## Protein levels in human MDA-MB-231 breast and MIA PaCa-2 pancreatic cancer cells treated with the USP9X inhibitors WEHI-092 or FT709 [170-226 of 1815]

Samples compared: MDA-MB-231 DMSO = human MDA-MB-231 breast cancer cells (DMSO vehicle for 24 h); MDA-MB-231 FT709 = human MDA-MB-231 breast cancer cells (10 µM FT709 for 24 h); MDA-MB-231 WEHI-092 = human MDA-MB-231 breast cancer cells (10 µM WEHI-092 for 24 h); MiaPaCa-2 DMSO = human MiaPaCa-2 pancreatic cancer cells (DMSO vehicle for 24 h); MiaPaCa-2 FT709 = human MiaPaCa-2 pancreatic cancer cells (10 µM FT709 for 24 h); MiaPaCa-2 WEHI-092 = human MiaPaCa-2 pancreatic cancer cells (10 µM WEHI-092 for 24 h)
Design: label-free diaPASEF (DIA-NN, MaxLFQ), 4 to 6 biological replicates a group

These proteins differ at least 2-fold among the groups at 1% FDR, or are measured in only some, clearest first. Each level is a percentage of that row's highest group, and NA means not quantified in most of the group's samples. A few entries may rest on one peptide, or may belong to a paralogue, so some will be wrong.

Aspartate aminotransferase, mitochondrial (GOT2) [MDA-MB-231 DMSO = 31, MDA-MB-231 FT709 = 33, MDA-MB-231 WEHI-092 = 36, MiaPaCa-2 DMSO = 92, MiaPaCa-2 FT709 = 97, MiaPaCa-2 WEHI-092 = 100]
High mobility group nucleosome-binding domain-containing protein 5 (HMGN5) [MDA-MB-231 DMSO = 78, MDA-MB-231 FT709 = 79, MDA-MB-231 WEHI-092 = 100, MiaPaCa-2 DMSO = 8, MiaPaCa-2 FT709 = NA, MiaPaCa-2 WEHI-092 = NA]
Mitochondrial adenyl nucleotide antiporter SLC25A24 (SLC25A24) [MDA-MB-231 DMSO = 91, MDA-MB-231 FT709 = 100, MDA-MB-231 WEHI-092 = 95, MiaPaCa-2 DMSO = 32, MiaPaCa-2 FT709 = 33, MiaPaCa-2 WEHI-092 = 35]
Acyl-CoA dehydrogenase family member 11 (ACAD11) [MDA-MB-231 DMSO = 22, MDA-MB-231 FT709 = 26, MDA-MB-231 WEHI-092 = 21, MiaPaCa-2 DMSO = 94, MiaPaCa-2 FT709 = 97, MiaPaCa-2 WEHI-092 = 100]
Stearoyl-CoA desaturase (SCD) [MDA-MB-231 DMSO = 26, MDA-MB-231 FT709 = 25, MDA-MB-231 WEHI-092 = 30, MiaPaCa-2 DMSO = 84, MiaPaCa-2 FT709 = 93, MiaPaCa-2 WEHI-092 = 100]
Talin-1 (TLN1) [MDA-MB-231 DMSO = 100, MDA-MB-231 FT709 = 96, MDA-MB-231 WEHI-092 = 90, MiaPaCa-2 DMSO = 36, MiaPaCa-2 FT709 = 34, MiaPaCa-2 WEHI-092 = 33]
Condensin complex subunit 2 (NCAPH) [MDA-MB-231 DMSO = 100, MDA-MB-231 FT709 = 97, MDA-MB-231 WEHI-092 = 87, MiaPaCa-2 DMSO = 31, MiaPaCa-2 FT709 = 32, MiaPaCa-2 WEHI-092 = 30]
Leucine zipper protein 1 (LUZP1) [MDA-MB-231 DMSO = 99, MDA-MB-231 FT709 = 96, MDA-MB-231 WEHI-092 = 100, MiaPaCa-2 DMSO = 30, MiaPaCa-2 FT709 = 25, MiaPaCa-2 WEHI-092 = 25]
Protein phosphatase 1 regulatory subunit 12A (PPP1R12A) [MDA-MB-231 DMSO = 95, MDA-MB-231 FT709 = 95, MDA-MB-231 WEHI-092 = 100, MiaPaCa-2 DMSO = 40, MiaPaCa-2 FT709 = 34, MiaPaCa-2 WEHI-092 = 35]
Filamin-C (FLNC) [MDA-MB-231 DMSO = 89, MDA-MB-231 FT709 = 85, MDA-MB-231 WEHI-092 = 100, MiaPaCa-2 DMSO = 13, MiaPaCa-2 FT709 = 12, MiaPaCa-2 WEHI-092 = 15]
Haloacid dehalogenase-like hydrolase domain-containing 5 (HDHD5) [MDA-MB-231 DMSO = 32, MDA-MB-231 FT709 = 33, MDA-MB-231 WEHI-092 = 30, MiaPaCa-2 DMSO = 100, MiaPaCa-2 FT709 = 99, MiaPaCa-2 WEHI-092 = 94]
AH receptor-interacting protein (AIP) [MDA-MB-231 DMSO = 100, MDA-MB-231 FT709 = 94, MDA-MB-231 WEHI-092 = 86, MiaPaCa-2 DMSO = 33, MiaPaCa-2 FT709 = 31, MiaPaCa-2 WEHI-092 = 27]
Condensin complex subunit 1 (NCAPD2) [MDA-MB-231 DMSO = 100, MDA-MB-231 FT709 = 98, MDA-MB-231 WEHI-092 = 89, MiaPaCa-2 DMSO = 31, MiaPaCa-2 FT709 = 31, MiaPaCa-2 WEHI-092 = 33]
Tetratricopeptide repeat protein 38 (TTC38) [MDA-MB-231 DMSO = 100, MDA-MB-231 FT709 = 90, MDA-MB-231 WEHI-092 = 80, MiaPaCa-2 DMSO = 27, MiaPaCa-2 FT709 = 25, MiaPaCa-2 WEHI-092 = 19]
Insulin-like growth factor 2 mRNA-binding protein 3 (IGF2BP3/IGF2BP2) [MDA-MB-231 DMSO = 28, MDA-MB-231 FT709 = 30, MDA-MB-231 WEHI-092 = 32, MiaPaCa-2 DMSO = 89, MiaPaCa-2 FT709 = 100, MiaPaCa-2 WEHI-092 = 99]
Ferritin heavy chain (FTH1) [MDA-MB-231 DMSO = 24, MDA-MB-231 FT709 = 23, MDA-MB-231 WEHI-092 = 23, MiaPaCa-2 DMSO = 91, MiaPaCa-2 FT709 = 100, MiaPaCa-2 WEHI-092 = 91]
Asparaginyl-tRNA synthetase (NARS2) [MDA-MB-231 DMSO = 25, MDA-MB-231 FT709 = 26, MDA-MB-231 WEHI-092 = 26, MiaPaCa-2 DMSO = 96, MiaPaCa-2 FT709 = 100, MiaPaCa-2 WEHI-092 = 98]
Stress-70 protein, mitochondrial (HSPA9) [MDA-MB-231 DMSO = 34, MDA-MB-231 FT709 = 36, MDA-MB-231 WEHI-092 = 38, MiaPaCa-2 DMSO = 90, MiaPaCa-2 FT709 = 97, MiaPaCa-2 WEHI-092 = 100]
Band 4.1-like protein 2 (EPB41L2) [MDA-MB-231 DMSO = 88, MDA-MB-231 FT709 = 91, MDA-MB-231 WEHI-092 = 100, MiaPaCa-2 DMSO = 29, MiaPaCa-2 FT709 = 32, MiaPaCa-2 WEHI-092 = 34]
Condensin complex subunit 3 (NCAPG) [MDA-MB-231 DMSO = 100, MDA-MB-231 FT709 = 92, MDA-MB-231 WEHI-092 = 84, MiaPaCa-2 DMSO = 29, MiaPaCa-2 FT709 = 30, MiaPaCa-2 WEHI-092 = 28]
Isocitrate dehydrogenase [NADP], mitochondrial (IDH2) [MDA-MB-231 DMSO = 36, MDA-MB-231 FT709 = 37, MDA-MB-231 WEHI-092 = 31, MiaPaCa-2 DMSO = 100, MiaPaCa-2 FT709 = 99, MiaPaCa-2 WEHI-092 = 96]
Serine/threonine-protein kinase OSR1 (OXSR1) [MDA-MB-231 DMSO = 100, MDA-MB-231 FT709 = 99, MDA-MB-231 WEHI-092 = 96, MiaPaCa-2 DMSO = 33, MiaPaCa-2 FT709 = 32, MiaPaCa-2 WEHI-092 = 33]
Calmegin (CLGN) [MDA-MB-231 DMSO = 85, MDA-MB-231 FT709 = 84, MDA-MB-231 WEHI-092 = 100, MiaPaCa-2 DMSO = 24, MiaPaCa-2 FT709 = 24, MiaPaCa-2 WEHI-092 = 29]
1-acyl-sn-glycerol-3-phosphate acyltransferase epsilon (AGPAT5) [MDA-MB-231 DMSO = 28, MDA-MB-231 FT709 = 27, MDA-MB-231 WEHI-092 = 30, MiaPaCa-2 DMSO = 100, MiaPaCa-2 FT709 = 94, MiaPaCa-2 WEHI-092 = 98]
Branched-chain-amino-acid aminotransferase, cytosolic (BCAT1) [MDA-MB-231 DMSO = 99, MDA-MB-231 FT709 = 97, MDA-MB-231 WEHI-092 = 100, MiaPaCa-2 DMSO = 17, MiaPaCa-2 FT709 = 15, MiaPaCa-2 WEHI-092 = 17]
Serpin B8 (SERPINB8) [MDA-MB-231 DMSO = 37, MDA-MB-231 FT709 = 37, MDA-MB-231 WEHI-092 = 28, MiaPaCa-2 DMSO = 94, MiaPaCa-2 FT709 = 100, MiaPaCa-2 WEHI-092 = 91]
Apoptosis-inducing factor 1, mitochondrial (AIFM1) [MDA-MB-231 DMSO = 35, MDA-MB-231 FT709 = 35, MDA-MB-231 WEHI-092 = 38, MiaPaCa-2 DMSO = 89, MiaPaCa-2 FT709 = 94, MiaPaCa-2 WEHI-092 = 100]
Methylcrotonoyl-CoA carboxylase beta chain, mitochondrial (MCCC2) [MDA-MB-231 DMSO = 35, MDA-MB-231 FT709 = 36, MDA-MB-231 WEHI-092 = 32, MiaPaCa-2 DMSO = 99, MiaPaCa-2 FT709 = 100, MiaPaCa-2 WEHI-092 = 96]
Sialidase-1 (NEU1) [MDA-MB-231 DMSO = 79, MDA-MB-231 FT709 = 77, MDA-MB-231 WEHI-092 = 100, MiaPaCa-2 DMSO = 16, MiaPaCa-2 FT709 = 15, MiaPaCa-2 WEHI-092 = 19]
28S rRNA (cytosine(4447)-C(5))-methyltransferase (NOP2) [MDA-MB-231 DMSO = 35, MDA-MB-231 FT709 = 38, MDA-MB-231 WEHI-092 = 39, MiaPaCa-2 DMSO = 92, MiaPaCa-2 FT709 = 98, MiaPaCa-2 WEHI-092 = 100]
26S proteasome non-ATPase regulatory subunit 9 (PSMD9) [MDA-MB-231 DMSO = 100, MDA-MB-231 FT709 = 97, MDA-MB-231 WEHI-092 = 89, MiaPaCa-2 DMSO = 37, MiaPaCa-2 FT709 = 34, MiaPaCa-2 WEHI-092 = 31]
Na(+)/H(+) exchange regulatory cofactor NHE-RF2 (NHERF2) [MDA-MB-231 DMSO = 100, MDA-MB-231 FT709 = 100, MDA-MB-231 WEHI-092 = 93, MiaPaCa-2 DMSO = 34, MiaPaCa-2 FT709 = 27, MiaPaCa-2 WEHI-092 = 27]
Ubiquinone biosynthesis protein COQ9, mitochondrial (COQ9) [MDA-MB-231 DMSO = 17, MDA-MB-231 FT709 = 21, MDA-MB-231 WEHI-092 = 17, MiaPaCa-2 DMSO = 100, MiaPaCa-2 FT709 = 93, MiaPaCa-2 WEHI-092 = 73]
Inosine-5'-monophosphate dehydrogenase 1 (IMPDH1) [MDA-MB-231 DMSO = 31, MDA-MB-231 FT709 = 35, MDA-MB-231 WEHI-092 = 32, MiaPaCa-2 DMSO = 91, MiaPaCa-2 FT709 = 100, MiaPaCa-2 WEHI-092 = 93]
ATP synthase peripheral stalk subunit OSCP, mitochondrial (ATP5PO) [MDA-MB-231 DMSO = 35, MDA-MB-231 FT709 = 40, MDA-MB-231 WEHI-092 = 40, MiaPaCa-2 DMSO = 85, MiaPaCa-2 FT709 = 93, MiaPaCa-2 WEHI-092 = 100]
Retinaldehyde dehydrogenase 3 (ALDH1A3) [MDA-MB-231 DMSO = NA, MDA-MB-231 FT709 = 6, MDA-MB-231 WEHI-092 = NA, MiaPaCa-2 DMSO = 100, MiaPaCa-2 FT709 = 98, MiaPaCa-2 WEHI-092 = 89]
ATP synthase F(1) complex subunit alpha, mitochondrial (ATP5F1A) [MDA-MB-231 DMSO = 35, MDA-MB-231 FT709 = 39, MDA-MB-231 WEHI-092 = 39, MiaPaCa-2 DMSO = 85, MiaPaCa-2 FT709 = 93, MiaPaCa-2 WEHI-092 = 100]
Annexin A1 (ANXA1) [MDA-MB-231 DMSO = 36, MDA-MB-231 FT709 = 36, MDA-MB-231 WEHI-092 = 37, MiaPaCa-2 DMSO = 97, MiaPaCa-2 FT709 = 100, MiaPaCa-2 WEHI-092 = 100]
Heat shock protein 75 kDa, mitochondrial (TRAP1) [MDA-MB-231 DMSO = 36, MDA-MB-231 FT709 = 38, MDA-MB-231 WEHI-092 = 40, MiaPaCa-2 DMSO = 90, MiaPaCa-2 FT709 = 95, MiaPaCa-2 WEHI-092 = 100]
3'-5' exoribonuclease 1 (ERI1) [MDA-MB-231 DMSO = 29, MDA-MB-231 FT709 = 27, MDA-MB-231 WEHI-092 = 28, MiaPaCa-2 DMSO = 100, MiaPaCa-2 FT709 = 95, MiaPaCa-2 WEHI-092 = 90]
Ras-related protein Rab-8B (RAB8B) [MDA-MB-231 DMSO = 85, MDA-MB-231 FT709 = 88, MDA-MB-231 WEHI-092 = 100, MiaPaCa-2 DMSO = 21, MiaPaCa-2 FT709 = 26, MiaPaCa-2 WEHI-092 = 26]
Ataxin-10 (ATXN10) [MDA-MB-231 DMSO = 88, MDA-MB-231 FT709 = 100, MDA-MB-231 WEHI-092 = 86, MiaPaCa-2 DMSO = 33, MiaPaCa-2 FT709 = 36, MiaPaCa-2 WEHI-092 = 30]
Kinesin-like protein KIF11 (KIF11) [MDA-MB-231 DMSO = 100, MDA-MB-231 FT709 = 91, MDA-MB-231 WEHI-092 = 99, MiaPaCa-2 DMSO = 30, MiaPaCa-2 FT709 = 29, MiaPaCa-2 WEHI-092 = 32]
MAP7 domain-containing protein 3 (MAP7D3) [MDA-MB-231 DMSO = 100, MDA-MB-231 FT709 = 85, MDA-MB-231 WEHI-092 = 95, MiaPaCa-2 DMSO = 30, MiaPaCa-2 FT709 = 24, MiaPaCa-2 WEHI-092 = 31]
2-oxoadipate dehydrogenase complex component E1 (DHTKD1) [MDA-MB-231 DMSO = 28, MDA-MB-231 FT709 = 29, MDA-MB-231 WEHI-092 = 29, MiaPaCa-2 DMSO = 97, MiaPaCa-2 FT709 = 99, MiaPaCa-2 WEHI-092 = 100]
Flavin reductase (NADPH) (BLVRB) [MDA-MB-231 DMSO = 31, MDA-MB-231 FT709 = 30, MDA-MB-231 WEHI-092 = 40, MiaPaCa-2 DMSO = 97, MiaPaCa-2 FT709 = 100, MiaPaCa-2 WEHI-092 = 95]
Squalene monooxygenase (SQLE) [MDA-MB-231 DMSO = 23, MDA-MB-231 FT709 = 20, MDA-MB-231 WEHI-092 = 25, MiaPaCa-2 DMSO = 69, MiaPaCa-2 FT709 = 96, MiaPaCa-2 WEHI-092 = 100]
Structural maintenance of chromosomes protein 2 (SMC2) [MDA-MB-231 DMSO = 99, MDA-MB-231 FT709 = 100, MDA-MB-231 WEHI-092 = 93, MiaPaCa-2 DMSO = 36, MiaPaCa-2 FT709 = 36, MiaPaCa-2 WEHI-092 = 36]
E3 ubiquitin-protein ligase UHRF1 (UHRF1) [MDA-MB-231 DMSO = 92, MDA-MB-231 FT709 = 100, MDA-MB-231 WEHI-092 = 75, MiaPaCa-2 DMSO = 15, MiaPaCa-2 FT709 = 17, MiaPaCa-2 WEHI-092 = 13]
Structural maintenance of chromosomes protein 4 (SMC4) [MDA-MB-231 DMSO = 98, MDA-MB-231 FT709 = 100, MDA-MB-231 WEHI-092 = 90, MiaPaCa-2 DMSO = 36, MiaPaCa-2 FT709 = 37, MiaPaCa-2 WEHI-092 = 35]
Sperm-associated antigen 1 (SPAG1) [MDA-MB-231 DMSO = 98, MDA-MB-231 FT709 = 100, MDA-MB-231 WEHI-092 = 90, MiaPaCa-2 DMSO = 18, MiaPaCa-2 FT709 = 22, MiaPaCa-2 WEHI-092 = 16]
Importin subunit alpha-8 (KPNA7) [MDA-MB-231 DMSO = 100, MDA-MB-231 FT709 = 90, MDA-MB-231 WEHI-092 = 96, MiaPaCa-2 DMSO = 19, MiaPaCa-2 FT709 = 18, MiaPaCa-2 WEHI-092 = NA]
sn-1-specific diacylglycerol lipase ABHD11 (ABHD11) [MDA-MB-231 DMSO = 26, MDA-MB-231 FT709 = 29, MDA-MB-231 WEHI-092 = 29, MiaPaCa-2 DMSO = 92, MiaPaCa-2 FT709 = 97, MiaPaCa-2 WEHI-092 = 100]
Serine/threonine-protein kinase Nek7 (NEK7) [MDA-MB-231 DMSO = 98, MDA-MB-231 FT709 = 100, MDA-MB-231 WEHI-092 = 100, MiaPaCa-2 DMSO = 25, MiaPaCa-2 FT709 = 25, MiaPaCa-2 WEHI-092 = 24]
Asparagine synthetase [glutamine-hydrolyzing] (ASNS) [MDA-MB-231 DMSO = 41, MDA-MB-231 FT709 = 44, MDA-MB-231 WEHI-092 = 36, MiaPaCa-2 DMSO = 82, MiaPaCa-2 FT709 = 100, MiaPaCa-2 WEHI-092 = 86]
Armadillo repeat-containing protein 10 (ARMC10) [MDA-MB-231 DMSO = 26, MDA-MB-231 FT709 = 29, MDA-MB-231 WEHI-092 = 31, MiaPaCa-2 DMSO = 100, MiaPaCa-2 FT709 = 90, MiaPaCa-2 WEHI-092 = 99]
Pyrroline-5-carboxylate reductase 1, mitochondrial (PYCR1) [MDA-MB-231 DMSO = 33, MDA-MB-231 FT709 = 35, MDA-MB-231 WEHI-092 = 35, MiaPaCa-2 DMSO = 96, MiaPaCa-2 FT709 = 100, MiaPaCa-2 WEHI-092 = 86]